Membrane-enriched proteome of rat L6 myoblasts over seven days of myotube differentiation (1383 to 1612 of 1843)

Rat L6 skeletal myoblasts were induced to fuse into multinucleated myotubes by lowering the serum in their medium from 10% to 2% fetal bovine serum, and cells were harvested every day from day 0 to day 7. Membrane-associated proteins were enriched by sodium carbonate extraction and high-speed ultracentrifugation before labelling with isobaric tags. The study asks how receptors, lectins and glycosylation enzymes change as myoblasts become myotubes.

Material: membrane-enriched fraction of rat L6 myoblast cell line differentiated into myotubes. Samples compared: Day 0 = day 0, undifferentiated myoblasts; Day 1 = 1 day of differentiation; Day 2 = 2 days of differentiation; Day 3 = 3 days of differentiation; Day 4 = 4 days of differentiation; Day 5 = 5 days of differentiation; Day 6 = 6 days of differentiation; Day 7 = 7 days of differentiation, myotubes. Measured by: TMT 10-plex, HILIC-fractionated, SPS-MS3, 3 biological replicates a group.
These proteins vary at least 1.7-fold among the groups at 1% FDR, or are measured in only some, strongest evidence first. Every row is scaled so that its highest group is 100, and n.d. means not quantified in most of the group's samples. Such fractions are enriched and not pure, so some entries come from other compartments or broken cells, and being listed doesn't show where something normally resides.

symbol,protein name,Day 0,Day 1,Day 2,Day 3,Day 4,Day 5,Day 6,Day 7
Vamp4,Protein Vamp4,100,81,57,68,68,71,64,61
Fyttd1,UAP56-interacting factor,54,64,53,66,80,82,91,100
Nubpl,Protein Nubpl,58,49,68,60,84,77,93,100
Gns,Glucosamine (N-acetyl)-6-sulfatase,57,68,97,92,100,97,99,97
Plxdc1,ADP-ribosylation factor-like 12 (Predicted),100,60,59,62,62,61,57,56
Wls,Protein wntless homolog,93,100,90,84,66,74,61,58
Parp3,,55,64,96,83,90,94,100,96
Cox6b1,"Isoform of P80430, Cytochrome c oxidase subunit 6B1",100,85,55,82,62,61,50,59
Eci2,Enoyl-CoA delta isomerase 2,53,53,86,69,85,87,100,95
Rnf26,Protein Rnf26,100,84,46,48,41,51,36,40
Exog,"Endonuclease G-like 1 (Predicted), isoform CRA_d",100,84,80,66,67,72,62,58
Nipsnap3b,Nipsnap homolog 3A (C. elegans),100,74,55,57,60,57,54,49
Tmem11,"Transmembrane protein 11, mitochondrial",41,51,51,78,79,90,88,100
Hmgcs1,"Hydroxymethylglutaryl-CoA synthase, cytoplasmic",57,74,100,90,80,76,77,78
Npepl1,Aminopeptidase-like 1 (Predicted),53,54,56,72,79,81,90,100
Myog,Myogenin,79,100,62,71,58,61,52,48
Adcy9,"Adenylate cyclase 9 (Predicted), isoform CRA_b",99,100,69,82,63,69,57,62
Lims1,LIM and senescent cell antigen-like domains 1 isoform E,54,66,88,87,92,88,95,100
Rbm14,Protein LOC100911677,55,76,100,83,89,89,97,92
Fat1,Protein Fat1,67,56,61,71,60,70,74,100
H1-0,Histone H1.0,47,49,42,52,60,100,79,94
Ap1ar,Protein Ap1ar,100,99,62,77,64,66,57,58
Hspb8,Heat shock protein beta-8,53,65,85,83,84,89,100,93
Cask,"Isoform of Q62915, Peripheral plasma membrane protein CASK",72,60,53,84,80,87,84,100
Clcn3,H(+)/Cl(-) exchange transporter 3,100,95,79,71,64,60,57,51
Pin1,"Peptidylprolyl cis/trans isomerase, NIMA-interacting 1",53,58,89,76,91,93,98,100
Pex11b,Peroxisomal biogenesis factor 11 beta,57,59,57,75,76,89,94,100
Hnrnpa0,Protein Hnrnpa0,62,56,100,68,81,81,87,85
Acaa2,"Isoform of P13437, 3-ketoacyl-CoA thiolase, mitochondrial",50,50,67,62,76,76,88,100
Jak1,Tyrosine-protein kinase,100,79,64,73,62,63,57,64
Dpm3,Protein Dpm3,99,100,67,74,65,64,59,56
Fdps,"Isoform of P05369, Ac2-125",71,78,90,100,76,70,59,55
Pcnxl3,Protein Pcnxl3,100,86,62,64,59,60,56,53
Igf2,"Isoform of P01346, Insulin-like growth factor 2, isoform CRA_b",80,100,90,78,68,65,51,51
RGD1307929,Protein RGD1307929,100,89,57,71,65,69,59,59
Serpinb9,Protein Serpinb9,61,56,56,76,83,85,88,100
Tarsl2,Protein Tarsl2,55,48,60,70,81,84,100,99
Pak1ip1,PAK1 interacting protein 1,52,66,94,83,100,84,92,91
Fbxo4,F-box only protein 4 (Predicted),50,58,65,76,78,81,90,100
Uqcrq,Cytochrome b-c1 complex subunit 8,52,46,92,73,80,100,85,97
Uhrf1bp1,Protein Uhrf1bp1,52,59,82,86,95,86,99,100
Map1a,"Isoform of P34926, Microtubule-associated protein 1A",58,78,75,88,90,90,100,97
Coa3,Protein Coa3,64,56,71,78,92,95,100,93
Rnaset2,"Isoform of A0A0G2K9L0, Protein Rnaset2",49,64,68,100,83,75,67,61
RGD1565536,Protein RGD1565536,49,58,40,70,75,85,89,100
Adprh,ADP-ribosylhydrolase ARH1,54,55,84,65,84,90,100,86
Rrs1,Ribosome biogenesis regulatory protein homolog,100,61,42,50,52,58,49,54
Abcd1,ATP-binding cassette sub-family D member 1,100,77,56,59,52,61,59,62
Emg1,"EMG1 nucleolar protein homolog (S. cerevisiae) (Predicted), isoform CRA_b",50,55,92,87,87,82,100,93
Jph2,Junctophilin-2,57,73,72,84,95,96,92,100
Efemp2,Protein Efemp2,100,92,75,60,55,55,52,51
Anln,Protein Anln,100,70,49,52,50,56,50,52
Tmtc2,Protein Tmtc2,100,90,61,61,54,68,59,61
Ppic,Peptidyl-prolyl cis-trans isomerase,100,87,75,73,68,68,62,55
Idi1,"Isoform of O35760, Isopentenyl-diphosphate Delta-isomerase 1",69,100,99,100,78,78,60,55
Ccdc86,Coiled-coil domain-containing protein 86,100,70,49,55,54,61,53,60
Atad1,"Isoform of Q505J9, ATPase family AAA domain-containing protein 1",54,59,100,57,61,69,62,63
Elavl1,ELAV-like protein 1,48,59,100,74,75,71,77,75
Tpst2,Protein-tyrosine sulfotransferase 2,100,90,50,56,43,53,44,41
Ddah2,Putative hydrolase DDAH2,100,62,52,65,52,48,38,44
Sfpq,Protein Sfpq,100,86,75,63,58,67,56,58
Alg9,"Asparagine-linked glycosylation 9 homolog (Yeast, alpha 1,2 mannosyltransferase) (Predicted)",100,94,62,69,65,66,58,58
Prkaca,"Isoform of P27791, Protein kinase, cAMP-dependent, catalytic, alpha",44,68,100,69,89,84,83,88
Wasf2,Protein Wasf2,100,83,60,63,61,54,55,53
Ptprg,Protein-tyrosine-phosphatase,100,75,56,69,47,68,52,50
Peg3,Protein phosphatase 1 regulatory subunit 15A,55,68,88,81,95,99,94,100
Rbm4,"Isoform of M0R9Q1, Protein Rbm4",42,59,100,76,81,75,84,83
Brd1,Bromodomain containing 1 (Predicted),47,50,73,67,84,81,92,100
Tmem41b,Transmembrane protein 41B,100,81,76,63,55,64,55,57
Tgfb3,Transforming growth factor beta-3 proprotein,100,95,60,64,58,56,57,49
Nln,"Isoform of P42676, Neurolysin (Metallopeptidase M3 family), isoform CRA_a",57,57,58,71,81,91,96,100
Hnrnph3,"Heterogeneous nuclear ribonucleoprotein H3 (2H9) (Predicted), isoform CRA_c",57,68,100,80,88,78,89,93
Lrpap1,Alpha-2-macroglobulin receptor-associated protein,80,100,67,71,60,56,53,49
Slu7,"Isoform of Q80ZG5, Pre-mRNA-splicing factor SLU7",49,63,90,71,88,84,91,100
Ash2l,Protein Ash2l,53,63,100,79,86,82,86,83
Rtcd1,Protein Rtcd1,57,66,85,78,88,86,100,98
Coro7,"Isoform of O35828, Coronin",53,57,80,71,79,79,92,100
Stam,Protein Stam,56,63,70,68,74,73,94,100
Dtymk,"Deoxythymidylate kinase (Predicted), isoform CRA_b",51,47,100,47,62,52,66,56
RGD1561590,Protein RGD1561590,56,65,100,85,97,90,98,93
Tgfbr2,"Isoform of P38438, TGF-beta receptor type-2",100,72,58,63,57,63,57,59
Parp16,"Isoform of Q5U2Q4, Poly",100,91,70,66,58,60,54,54
Gnai3,Guanine nucleotide-binding protein G(i) subunit alpha-3,57,79,100,85,79,87,78,86
Slc11a2,Natural resistance-associated macrophage protein 2,100,91,78,83,78,68,64,55
Gng10,Guanine nucleotide-binding protein subunit gamma,86,87,67,100,74,76,55,63
Mcm3,DNA helicase,59,57,100,68,76,68,73,73
St7l,"Isoform of Q68FW3, Suppressor of tumorigenicity 7 protein-like",82,100,50,66,50,53,46,41
Rnf20,Protein Rnf20,54,80,100,88,92,86,86,87
Abhd17a,Alpha/beta hydrolase domain-containing protein 17A,100,94,70,76,63,68,57,57
Aldh4a1,"Isoform of Q9Z0R7, Delta-1-pyrroline-5-carboxylate dehydrogenase, mitochondrial",54,60,67,66,82,85,100,98
Pigk,"Phosphatidylinositol glycan, class K",100,93,81,78,70,69,59,58
Sco1,Protein Sco1,50,56,62,74,94,100,98,100
Ahsa2,Protein Ahsa2,52,75,82,71,82,75,100,92
Gls,"Glutaminase kidney isoform, mitochondrial",57,62,85,78,87,89,100,94
Ddah1,"N(G),N(G)-dimethylarginine dimethylaminohydrolase 1",100,69,51,69,60,57,45,49
Pxylp1,2-phosphoxylose phosphatase 1,100,78,58,62,53,61,48,40
Nt5c2,Cytosolic purine 5'-nucleotidase,61,57,74,69,82,84,97,100
Stard7,Protein Stard7,55,77,92,85,100,95,94,99
Scaf11,Protein LOC688906,100,94,60,62,59,71,57,63
Etnk1,Ethanolamine kinase 1 (Predicted),99,100,73,78,75,75,65,56
Rnf14,Protein Rnf14,45,54,72,87,91,84,100,100
Orai1,Calcium release-activated calcium channel protein 1,51,64,95,81,91,100,93,86
Ehmt2,"Isoform of Q6MG72, Protein Ehmt2",100,84,60,68,56,55,56,55
Dopey2,Protein Dopey2,55,57,72,74,74,85,94,100
Plekhf1,Pleckstrin homology domain-containing family F member 1,47,52,76,70,82,78,98,100
Sppl2b,Signal peptide peptidase-like 2B,78,82,100,59,53,67,51,57
Sirpa,Tyrosine-protein phosphatase non-receptor type substrate 1,100,70,57,63,64,81,86,94
Zng1,Zinc-regulated GTPase metalloprotein activator 1,52,63,86,78,89,88,98,100
Snf8,Vacuolar-sorting protein SNF8,56,58,87,72,89,82,100,99
Stat3,Signal transducer and activator of transcription 3,57,68,100,84,83,77,85,85
Cox16,Protein Cox16,100,51,53,69,75,88,64,63
Psma7,"Isoform of P48004, Proteasome subunit alpha type",66,56,100,64,82,83,88,87
Adgre5,Protein Adgre5,61,100,61,57,59,63,64,68
Fis1,Mitochondrial fission 1 protein,54,62,66,84,95,93,94,100
Zdhhc17,Palmitoyltransferase ZDHHC17,96,100,73,69,64,67,61,57
Zc3h3,Protein Zc3h3,100,92,58,60,57,62,54,55
Chchd4,Mitochondrial intermembrane space import and assembly protein 40,56,66,71,96,88,100,84,53
Npnt,Protein Npnt,51,86,85,100,97,93,90,83
Fmc1,Protein FMC1 homolog,52,51,55,64,83,87,100,93
Mapk8ip3,C-Jun-amino-terminal kinase-interacting protein 3,57,71,81,86,94,89,95,100
D2hgdh,"D-2-hydroxyglutarate dehydrogenase, mitochondrial",55,53,66,69,85,88,96,100
Ckap2,Protein Ckap2,100,68,57,49,49,51,48,54
Atp6ap2,Renin receptor,100,74,67,57,61,71,71,74
Leo1,RNA polymerase-associated protein LEO1,54,68,88,89,97,97,100,100
Hmgb2,High mobility group protein B2,100,83,87,61,63,64,57,54
Srsf5,Serine/arginine-rich splicing factor 5,100,67,55,59,58,58,50,53
Aarsd1,Alanyl-tRNA editing protein Aarsd1,57,66,92,75,88,87,100,98
Qpctl,Glutaminyl-peptide cyclotransferase-like,100,88,68,60,58,54,53,50
Rpsa,Small ribosomal subunit protein uS2,56,65,100,83,90,87,96,84
Siae,"Isoform of P82450, Sialate O-acetylesterase",52,63,76,87,99,100,96,96
Gemin8,Gem (Nuclear organelle) associated protein 8,100,80,58,64,52,54,49,50
Tpm1,Tropomyosin alpha-1 chain,62,87,89,100,97,78,62,46
Nipa1,Protein Nipa1,100,83,57,63,61,67,66,66
Hist1h2bo,Histone H2B,100,65,61,49,53,55,50,57
Epdr1,Mammalian ependymin-related protein 1,55,70,73,97,98,98,100,87
Coro1a,Coronin-1A,100,58,57,49,53,49,50,45
Ublcp1,"Isoform of Q5FWT7, Ubiquitin-like domain-containing CTD phosphatase 1",55,58,100,80,89,90,100,92
Ddx50,Protein Ddx50,100,79,65,58,61,59,58,57
Pepd,Xaa-Pro dipeptidase,57,58,61,68,79,89,88,100
Gsg2,Protein Gsg2,100,79,63,57,54,54,46,50
Tpd52,Protein Tpd52,100,66,53,52,49,49,49,47
Mgst1,Microsomal glutathione S-transferase 1,91,100,65,66,52,60,53,51
Gnptg,Gnptg protein,100,92,59,68,63,65,62,52
Mms19,Protein Mms19,57,61,100,74,78,76,79,81
Gpr155,"G protein-coupled receptor 155 (Predicted), isoform CRA_a",47,74,69,82,85,100,95,80
Tfrc,Transferrin receptor protein 1,100,62,54,77,94,97,89,76
Cryab,Alpha-crystallin B chain,53,80,90,89,92,89,100,97
Drg2,Protein Drg2,56,73,100,87,93,92,96,98
Setd2,Protein Setd2,57,70,100,90,99,92,100,100
Nudcd2,NudC domain-containing protein 2,56,72,100,81,90,83,86,84
Dnaja4,"DnaJ (Hsp40) homolog, subfamily A, member 4",52,52,73,67,81,86,94,100
Ddx41,DEAD (Asp-Glu-Ala-Asp) box polypeptide 41,48,61,100,69,78,77,72,77
Nudt2,Bis(5'-nucleosyl)-tetraphosphatase [asymmetrical],36,49,81,63,77,74,100,88
Ppp1ca,Serine/threonine-protein phosphatase PP1-alpha catalytic subunit,57,71,100,86,88,83,94,91
Lnpep,Leucyl-cystinyl aminopeptidase,58,64,89,84,92,100,92,93
Ncoa4,Nuclear receptor coactivator 4,100,66,48,62,53,62,66,78
Dctn2,"Isoform of Q6AYH5, Dynactin subunit 2",56,57,74,75,87,82,100,98
Snrpd1,Protein Snrpd1,82,58,100,51,69,90,92,74
Fstl1,"Isoform of Q62632, Follistatin-related protein 1",100,79,62,62,54,60,53,49
Slc39a3,Zinc transporter ZIP3,100,99,70,85,71,72,57,55
LOC103694902,"Isoform of P63149, Protein LOC103694902",51,57,62,68,75,83,93,100
Stn1,CST complex subunit STN1,42,55,62,84,100,86,90,92
Ddost,"Isoform of Q641Y0, Dolichyl-diphosphooligosaccharide--protein glycosyltransferase 48 kDa subunit",100,87,83,64,63,62,57,52
Hn1l,"Isoform of Q5BK20, HN1-like protein",100,98,51,72,60,65,57,56
Nck1,Protein Nck1,57,76,91,86,95,88,98,100
Rragc,Protein Rragc,47,53,84,71,82,73,89,100
Zfp800,Protein Zfp800,100,94,56,61,60,65,58,58
Arl3,"Isoform of P37996, ADP-ribosylation factor-like protein 3",57,66,100,73,82,75,84,81
Uprt,Protein Uprt,52,65,87,77,87,84,99,100
Npc1,Protein Npc1,56,89,100,98,95,97,94,95
Gorasp1,Golgi reassembly-stacking protein 1,57,70,100,87,90,92,98,99
Ypel5,Protein yippee-like,55,54,88,78,100,91,96,87
Trappc6b,Protein Trappc6b,44,66,100,68,81,94,93,88
Hnrnpul1,Heterogeneous nuclear ribonucleoprotein U-like 1 (Predicted),100,77,62,76,64,61,55,66
Exosc3,Protein Exosc3,54,64,100,77,90,88,94,99
Prkce,Protein kinase C epsilon type,100,87,63,73,61,53,50,54
Fmr1,"Isoform of Q80WE1, Fragile X mental retardation protein 1 homolog",88,100,83,74,69,67,59,57
Akap11,"Isoform of Q62924, A-kinase anchor protein 11",51,61,63,66,65,68,83,100
Cbx1,Protein Cbx1,100,63,47,45,50,54,47,47
Nub1,Protein Nub1,56,67,93,85,94,86,96,100
Tsen2,tRNA-splicing endonuclease subunit Sen2,54,67,92,81,96,99,95,100
F8a1,40-kDa huntingtin-associated protein,60,53,100,61,69,67,67,70
Ctbp1,C-terminal-binding protein 1,56,59,87,74,88,88,100,93
Igf2bp2,Protein Igf2bp2,56,64,97,73,89,85,100,100
Fam174a,"Isoform of Q5FVQ7, Membrane protein FAM174A",100,98,52,58,52,66,52,45
Nudt19,Acyl-coenzyme A diphosphatase NUDT19,50,52,61,66,70,73,100,93
Kri1,Protein Kri1,56,72,100,84,93,100,90,94
Lrrc75a,Protein Lrrc75a,100,74,58,67,61,61,54,49
Ash1l,Histone-lysine N-methyltransferase,100,79,56,65,59,66,57,60
Kansl1,Protein Kansl1,100,71,47,55,46,46,43,47
Eloc,Elongin-C,56,63,100,76,83,82,80,76
Kif14,Kinesin-like protein,100,75,51,49,53,42,46,44
Atp5if1,"ATPase inhibitor, mitochondrial",67,55,42,73,99,97,93,100
Sdc4,Syndecan-4,69,63,53,65,59,75,77,100
Eci1,"Enoyl-CoA delta isomerase 1, mitochondrial",58,54,41,59,77,92,87,100
Tpd52l2,Tumor protein D54,100,74,64,60,58,60,56,55
Mgat5,"Isoform of Q08834, Alpha-1,6-mannosyl-glycoprotein 6-beta-N-acetylglucosaminyltransferase",100,80,51,57,50,50,46,47
Dlg1,"Isoform of Q62696, Disks large homolog 1",74,57,54,76,80,86,80,100
Stoml1,Protein Stoml1,100,71,67,89,62,72,54,61
Aff4,"AF4/FMR2 family, member 4 (Predicted)",52,56,100,79,90,92,95,89
Man2c1,"Isoform of P21139, Alpha-mannosidase",54,61,71,86,87,88,100,100
Ndufab1,Acyl carrier protein,94,97,85,100,89,92,77,55
Atp5po,"ATP synthase peripheral stalk subunit OSCP, mitochondrial",63,55,76,83,91,100,87,98
Slc35b2,D-serine modulator-1,100,90,70,63,61,58,52,51
Crip2,Cysteine-rich protein 2,52,66,81,81,92,86,100,96
LOC100911196,Protein LOC100911196,100,78,59,59,57,56,53,54
Atp5me,"ATP synthase F(0) complex subunit e, mitochondrial",58,63,57,75,87,96,100,92
Plscr1,"Isoform of P58195, Phospholipid scramblase 1",100,82,61,68,63,64,56,57
Prdm2,"Isoform of Q63755, PR domain zinc finger protein 2",98,100,69,71,61,65,53,59
H2aj,Histone H2A.J,100,68,52,55,52,53,51,61
Ripor2,Rho family-interacting cell polarization regulator 2,100,70,57,61,41,52,52,52
Ndufb6,"NADH dehydrogenase (Ubiquinone) 1 beta subcomplex, 6 (Predicted)",62,55,69,72,86,96,89,100
Txndc5,Protein Txndc5,98,100,67,73,66,64,59,56
Twf1,Twinfilin-1,100,77,75,58,60,59,53,54
Polr1c,Polymerase (RNA) I polypeptide C,57,60,100,68,70,68,65,66
Slc25a42,"Isoform of P0C546, Mitochondrial coenzyme A transporter SLC25A42",55,57,56,71,78,92,91,100
Golga3,Protein Golga3,58,81,94,96,100,93,99,99
RGD1566359,Protein RGD1566359,100,71,52,49,55,64,59,65
Kmt2b,Protein Kmt2b,100,93,66,65,64,62,60,51
Pcmt1,Protein-L-isoaspartate(D-aspartate) O-methyltransferase,53,55,70,73,88,95,100,97
Rabggtb,"Isoform of Q08603, Geranylgeranyl transferase type-2 subunit beta",58,69,100,81,85,80,89,75
Sp140,Protein Sp140,100,74,49,51,51,54,45,55
Smim7,Small integral membrane protein 7,100,81,58,61,62,66,57,53
Cnpy2,Canopy 2 homolog (Zebrafish),51,79,96,78,90,100,92,87
Gpr108,Protein GPR108,75,83,100,69,65,63,58,55
Rbm12,Protein Rbm12,57,72,100,88,95,92,91,89
Cpeb2,Protein Cpeb2,52,73,86,93,97,87,100,98
Nme2,Nucleoside diphosphate kinase B,72,50,100,60,64,65,71,80
Cavin3,Caveolae-associated protein 3,100,69,58,60,51,61,54,56
Arhgef5,Protein Arhgef5,49,54,73,71,85,90,96,100